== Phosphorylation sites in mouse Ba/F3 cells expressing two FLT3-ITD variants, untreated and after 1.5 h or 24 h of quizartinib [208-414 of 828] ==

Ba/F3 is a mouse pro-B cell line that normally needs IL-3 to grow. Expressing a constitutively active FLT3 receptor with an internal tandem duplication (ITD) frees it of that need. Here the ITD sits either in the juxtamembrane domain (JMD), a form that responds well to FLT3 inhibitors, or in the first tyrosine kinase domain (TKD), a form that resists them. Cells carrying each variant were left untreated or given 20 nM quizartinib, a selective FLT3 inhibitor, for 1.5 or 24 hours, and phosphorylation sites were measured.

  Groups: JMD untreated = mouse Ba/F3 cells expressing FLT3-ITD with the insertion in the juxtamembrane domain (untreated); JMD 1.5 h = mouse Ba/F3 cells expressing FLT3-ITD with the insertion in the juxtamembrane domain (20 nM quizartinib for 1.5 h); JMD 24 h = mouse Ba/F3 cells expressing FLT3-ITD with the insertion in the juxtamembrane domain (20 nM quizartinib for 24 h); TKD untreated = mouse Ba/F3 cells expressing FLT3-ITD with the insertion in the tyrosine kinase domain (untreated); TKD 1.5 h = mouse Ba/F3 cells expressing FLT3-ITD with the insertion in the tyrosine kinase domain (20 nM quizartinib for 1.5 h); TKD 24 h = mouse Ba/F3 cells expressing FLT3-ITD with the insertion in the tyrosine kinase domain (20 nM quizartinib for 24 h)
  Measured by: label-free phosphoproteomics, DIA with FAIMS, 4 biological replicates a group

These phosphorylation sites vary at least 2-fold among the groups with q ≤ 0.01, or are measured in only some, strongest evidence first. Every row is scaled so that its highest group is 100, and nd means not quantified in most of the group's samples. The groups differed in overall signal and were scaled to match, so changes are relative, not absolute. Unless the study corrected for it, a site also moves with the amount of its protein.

symbol	residue	accession	JMD untreated	JMD 1.5 h	JMD 24 h	TKD untreated	TKD 1.5 h	TKD 24 h
Rragc	S2	Q99K70	100	59	nd	94	52	22
Nfic	S305	P70255	18	nd	64	31	31	100
Cybc1	S178	Q3TYS2	60	25	78	77	53	100
Rad18	S103	Q9QXK2	94	31	27	100	57	38
Ep400	S741	Q8CHI8	63	31	94	77	43	100
Map1a	S2209	Q9QYR6	100	64	32	58	54	19
Hdgfl2	S199	Q3UMU9	22	52	100	23	nd	85
Pcyt1a	S329	P49586	47	25	90	41	44	100
Atf2	T53	P16951	100	27	68	97	45	75
Clcc1	S429 and/or S433	Q99LI2	100	nd	nd	87	28	20
Nfatc2	S328	Q60591	92	100	53	85	77	28
Tmc8	S658	Q7TN58	86	45	18	100	83	42
Gab2	Y603	Q9Z1S8	69	19	nd	100	nd	nd
Ifitm3	Y20	Q9CQW9	100	62	31	55	31	27
Fbxo30	S383	Q8BJL1	96	nd	nd	100	37	27
Ppp1r10	S545	Q80W00	46	24	95	54	25	100
Nkap	S7 and/or S9	Q9D0F4	69	82	27	83	100	nd
Plekhg3	S1129	Q4VAC9	100	42	25	81	38	nd
Tut4	S176	B2RX14	100	72	32	92	52	27
Ubr5	S1543	Q80TP3	92	100	45	78	70	31
Rasal3	S190	Q8C2K5	93	43	17	100	55	18
Upf3b	S453	Q3ULL6	100	53	26	68	43	26
Slc38a1	S52	Q8K2P7	93	84	29	100	98	34
Nup188	S1727	Q6ZQH8	100	77	39	72	77	24
Itpr3	S1832	P70227	36	100	47	31	84	50
Ankrd17	S1692	Q99NH0	97	64	28	100	86	31
Cdc25b	S351	P30306	88	100	32	77	86	43
Tax1bp1	S491	Q3UKC1	86	34	21	100	nd	nd
Mtbp	S633	Q8BJS8	83	100	46	31	54	32
Nbn	T512	Q9R207	32	24	98	43	nd	100
Stx7	S126	O70439	100	55	38	80	50	27
Myo9b	S1335	Q9QY06	81	83	45	100	95	31
Arhgef6	S679	Q8K4I3	30	100	48	39	89	45
Hspbp1	S349	Q99P31	100	88	35	87	81	32
Csf2rb	S565	P26955	22	22	45	40	34	100
Cabin1	T2123	G3X8Q1	74	21	57	100	48	71
Senp7	S12	Q8BUH8	100	77	57	31	24	22
Ddx20	S472	Q9JJY4	100	74	43	78	56	26
Bcl7b	S134	Q921K9	37	31	81	38	25	100
Srrm2	S1209	Q8BTI8	27	20	90	31	29	100
Trrap	S775	Q80YV3	100	24	73	78	49	47
Trappc12	S309	Q8K2L8	30	75	22	100	83	29
Ktn1	S75	Q61595	35	100	46	22	46	36
Itgb7	S800	P26011	nd	nd	100	32	27	84
Znf704	S410	Q9ERQ3	35	24	72	45	nd	100
Rif1	S391	Q6PR54	84	82	31	85	100	46
Ranbp2	S2113	Q9ERU9	100	82	32	73	61	27
Trpm7	S1502	Q923J1	76	100	18	85	86	82
Zyx	S336	Q62523	100	58	33	95	60	33
Hp1bp3	T85	Q3TEA8	20	28	100	33	33	76
Znf280c	S528	Q6P3Y5	34	44	100	38	53	92
Chd4	T1542	Q6PDQ2	39	21	100	40	52	68
Ankrd17	S2063	Q99NH0	100	73	30	94	79	26
Gch1	S24	Q05915	86	100	27	56	57	25
Msh6	S827	P54276	48	100	70	32	38	38
Chd8	S2040	Q09XV5	100	nd	nd	89	25	nd
Akt1s1	T247	Q9D1F4	100	53	nd	71	33	25
Tpx2	S486	A2APB8	100	94	39	77	88	31
Map4k1	S405	P70218	80	33	56	100	30	21
Nfil3	S202	O08750	38	20	nd	100	nd	nd
Kat7	S52	Q5SVQ0	82	25	25	100	24	52
Wnk1	S1973	P83741	nd	100	nd	73	nd	20
Arl6ip6	S80	Q8BH07	60	100	34	56	85	28
Sipa1l1	S1547	Q8C0T5	100	26	41	99	47	43
Map4	S345	P27546	100	92	30	74	61	nd
Zfp36l2	S438	P23949	100	63	20	69	64	nd
Nup210	S1852	Q9QY81	66	47	22	100	95	38
Cdca2	S712	Q14B71	67	100	36	44	76	32
Dync1li1	T513	Q8R1Q8	100	42	26	nd	74	19
Nfx1	S81	B1AY10	83	37	33	100	52	41
Ythdf2	S39	Q91YT7	100	41	24	89	46	32
Herc1	S1521	E9PZP8	nd	21	nd	79	79	100
Eif4b	S418	Q8BGD9	22	58	nd	37	100	nd
Sh3pxd2a	S420	O89032	100	97	54	70	49	33
Hnrnpc	S231	Q9Z204	nd	nd	20	100	nd	nd
Cluh	S1300	Q5SW19	100	85	28	nd	85	26
Phactr4	S264	Q501J7	77	32	86	88	59	100
Ncaph	S25	Q8C156	100	66	41	88	51	34
Ap3d1	S755	O54774	100	23	60	83	65	48
Edc3	S131	Q8K2D3	77	79	29	100	57	26
Trappc12	S128	Q8K2L8	27	33	26	81	100	99
Irf2bpl	S637	Q8K3X4	52	44	20	100	96	23
Tspyl1	S3	O88852	34	100	52	nd	80	19
Pcyt1a	S331	P49586	38	40	100	28	39	89
Dtl	S511	Q3TLR7	79	92	30	91	100	32
Slc20a1	S269	Q61609	100	37	24	nd	90	nd
Brca1	S1149	P48754	54	66	26	100	73	40
Pcm1	S384	Q9R0L6	100	29	23	92	38	24
Zfp362	S408	B1ASA5	29	30	100	28	30	67
Prag1	S131	Q571I4	100	nd	29	68	28	nd
Nudc	T108	O35685	35	100	40	42	72	nd
Fip1l1	S483	Q9D824	31	23	75	39	60	100
Pcyt1a	S343	P49586	43	42	83	26	34	100
Tcf12	S583	Q61286	69	35	26	100	62	36
Cep55	S426	Q8BT07	76	43	23	100	41	21
Eif4b	S422	Q8BGD9	100	30	24	69	61	26
Ranbp2	S2117	Q9ERU9	78	30	25	100	nd	nd
Cep152	S1595	A2AUM9	68	58	nd	86	100	32
Supt3	S325	Q8BVY4	95	91	31	100	75	30
Hmgxb4	S490	Q80Y32	92	100	40	65	74	32
Paat	S423	Q9D2Q3	100	85	37	86	70	38
Dnttip2	S261	Q8R2M2	85	51	28	100	72	36
Cenpc	T354	P49452	100	98	26	76	86	nd
Atg2b	S1571	Q80XK6	100	nd	nd	77	70	31
Nsd2	T115	Q8BVE8	96	82	35	99	100	40
Reps1	S539	O54916	37	30	70	78	29	100
L1cam	S1194	P11627	36	30	100	33	nd	88
Hnrnpa3	S116	Q8BG05	28	77	100	23	35	65
Esco2	S68	Q8CIB9	66	100	22	57	44	nd
Rictor	S21	Q6QI06	87	100	34	89	82	37
Ndrg3	S331	Q9QYF9	100	47	42	86	50	31
Brd7	S289	O88665	75	72	25	89	100	42
Wdr81	S1570	Q5ND34	99	nd	45	100	33	38
Mki67	T3021	E9PVX6	71	100	36	77	72	49
Ncbp3	S410	Q8BZR9	100	92	53	81	57	30
Crtc3	S329	Q91X84	66	31	100	58	31	78
Trim33	S1134	Q99PP7	100	72	27	99	48	27
Mrgbp	S191	Q9DAT2	50	32	93	45	42	100
Gtse1	S726	Q8R080	92	70	27	87	100	22
Ahctf1	S1931	Q8CJF7	37	25	28	96	100	24
Tfdp1	S23	Q08639	75	100	28	78	90	40
Tiam1	S726	Q60610	39	38	100	28	33	60
Cic	S2304	Q924A2	96	51	33	100	90	57
Git1	S605	Q68FF6	100	55	38	99	38	43
Kif20b	S1694	Q80WE4	100	88	35	76	92	34
Smarca4	S610	Q3TKT4	45	26	85	57	40	100
Rif1	S1457	Q6PR54	81	100	34	72	80	39
Fbxo42	S365	Q6PDJ6	100	59	41	52	37	28
Sp100	S314	O35892	34	49	100	37	47	93
Ppm1g	T122	Q61074	42	63	100	30	53	79
Rnf169	S630	E9Q7F2	29	53	100	27	45	79
Jakmip1	T467	Q8BVL9	67	35	96	89	56	100
Nab2	S162	Q61127	100	37	23	62	43	23
Gtf2f1	S433	Q3THK3	41	27	100	41	52	90
Orc6	S206	Q9WUJ8	69	100	26	59	55	nd
Oser1	S84	Q9D722	50	70	30	65	100	43
Ccdc88b	S1350	Q4QRL3	66	25	100	69	70	68
Dusp6	S351	Q9DBB1	87	nd	nd	100	28	25
Mcm10	T85	Q0VBD2	98	100	27	75	63	29
Atxn2l	T505	Q7TQH0	100	64	34	68	42	28
Baz1a	S1352	O88379	98	85	29	100	83	27
Hs1bp3	S3	Q3TC93	34	43	100	40	34	79
Nab2	S171	Q61127	100	38	22	52	30	nd
Rbbp8	S233	Q80YR6	95	65	29	100	73	34
H1-2/H1-6/H1-4/…	S102	P15864	35	42	83	30	40	100
Crtc3	S4	Q91X84	44	42	100	49	37	99
Ybx3	S33	Q9JKB3	59	54	26	100	71	24
Parg	S297	O88622	100	49	25	98	62	34
Rps6kc1	S426	Q8BLK9	30	24	37	69	75	100
Pds5b	S1176	Q4VA53	58	93	30	77	100	25
Znf579	S486	Q80VM4	41	33	94	61	53	100
Hnrnpm	S431	Q9D0E1	33	74	100	32	35	64
Thrap3	S740	Q569Z6	27	53	100	47	nd	nd
Epc1	S356	Q8C9X6	68	30	100	62	31	88
Rnf4	S99	Q9QZS2	82	71	35	100	74	25
Ldlrap1	S198	Q8C142	72	100	39	65	58	33
Tomm34	S186	Q9CYG7	70	100	27	60	83	26
Alkbh1	S378	P0CB42	95	100	52	70	48	31
Hmga1	T53	P17095	70	100	44	49	44	24
Kiaa1671	S262	Q8BRV5	100	51	68	62	32	31
Ppp1r35	S46	Q9D8C8	93	82	37	100	94	51
Rif1	S2144	Q6PR54	100	100	34	91	83	34
Smarcc2	S286	Q6PDG5	32	30	66	65	59	100
Macir	S167	Q8VEB3	100	72	27	83	68	38
Crtc3	S62	Q91X84	49	37	100	41	28	62
Cdca3	S67	Q99M54	100	55	27	62	43	23
Rps6kc1	S423	Q8BLK9	30	24	37	69	75	100
Thrap3	S743	Q569Z6	27	53	100	47	79	nd
Rnf4	S98	Q9QZS2	79	67	35	100	72	25
Ranbp2	S2083	Q9ERU9	100	67	24	59	75	23
Acaca	S25	Q5SWU9	23	86	nd	34	100	38
Zzef1	T1519	Q5SSH7	87	29	nd	100	50	40
Znf609	S467	Q8BZ47	100	29	36	74	37	42
Cmtr1	S27	Q9DBC3	68	32	38	100	44	56
Per2	S971	O54943	83	nd	nd	100	72	30
Acin1	S482	Q9JIX8	43	30	100	59	50	94
Lima1	S360	Q9ERG0	77	100	31	48	48	nd
Atp2b4	S329	Q6Q477	47	53	100	31	27	61
Hps5	S662	P59438	nd	nd	nd	89	100	29
Baz1a	S1339	O88379	91	73	42	100	86	26
Speg	S2042	Q62407	50	75	100	39	43	64
Rnh1	S2	Q91VI7	33	26	63	50	46	100
Tbkbp1	S336	A2A9T0	67	100	51	61	62	29
Bora	S231	Q8BS90	100	99	nd	100	77	31
Kat7	S12	Q5SVQ0	100	38	33	85	53	55
Mier1	S368	Q5UAK0	25	26	100	38	35	61
Ppp1r18	S234	Q8BQ30	90	100	34	61	54	nd
Mideas	S653	E9Q2I4	100	30	61	96	45	63
Coro1a	S426	O89053	100	51	29	78	29	nd
Pstpip1	S318	P97814	100	92	70	57	34	27
Parn	S573	Q8VDG3	44	44	83	25	44	100
Hrh1	S344	P70174	41	34	72	48	44	100
Map7d1	S78	A2AJI0	100	68	40	87	65	33
Mthfd1	S549	Q922D8	93	100	53	75	68	39
Phactr4	S285	Q501J7	84	29	100	62	57	97
Ube2e3	S20	P52483	28	38	nd	26	100	44
Hells	S486	Q60848	76	100	37	47	63	32
Mecom	S728	P14404	100	67	64	52	28	28
Tmem154	S177	Q8C4Q9	28	76	81	47	100	82
Srcap	T564	A0A087WP63	85	29	72	100	58	82
Sema4c	S718	Q64151	100	55	25	nd	nd	nd
Synj1	S1175	Q8CHC4	36	53	100	38	51	89
Ankrd10	S232	Q99LW0	100	39	39	85	29	39
Sytl1	S397	Q99N80	48	100	86	38	55	66
Nolc1	S646	E9Q5C9	100	95	38	68	83	34
Mideas	T647	E9Q2I4	100	30	65	96	45	63
Pold3	S454	Q9EQ28	97	32	100	81	52	72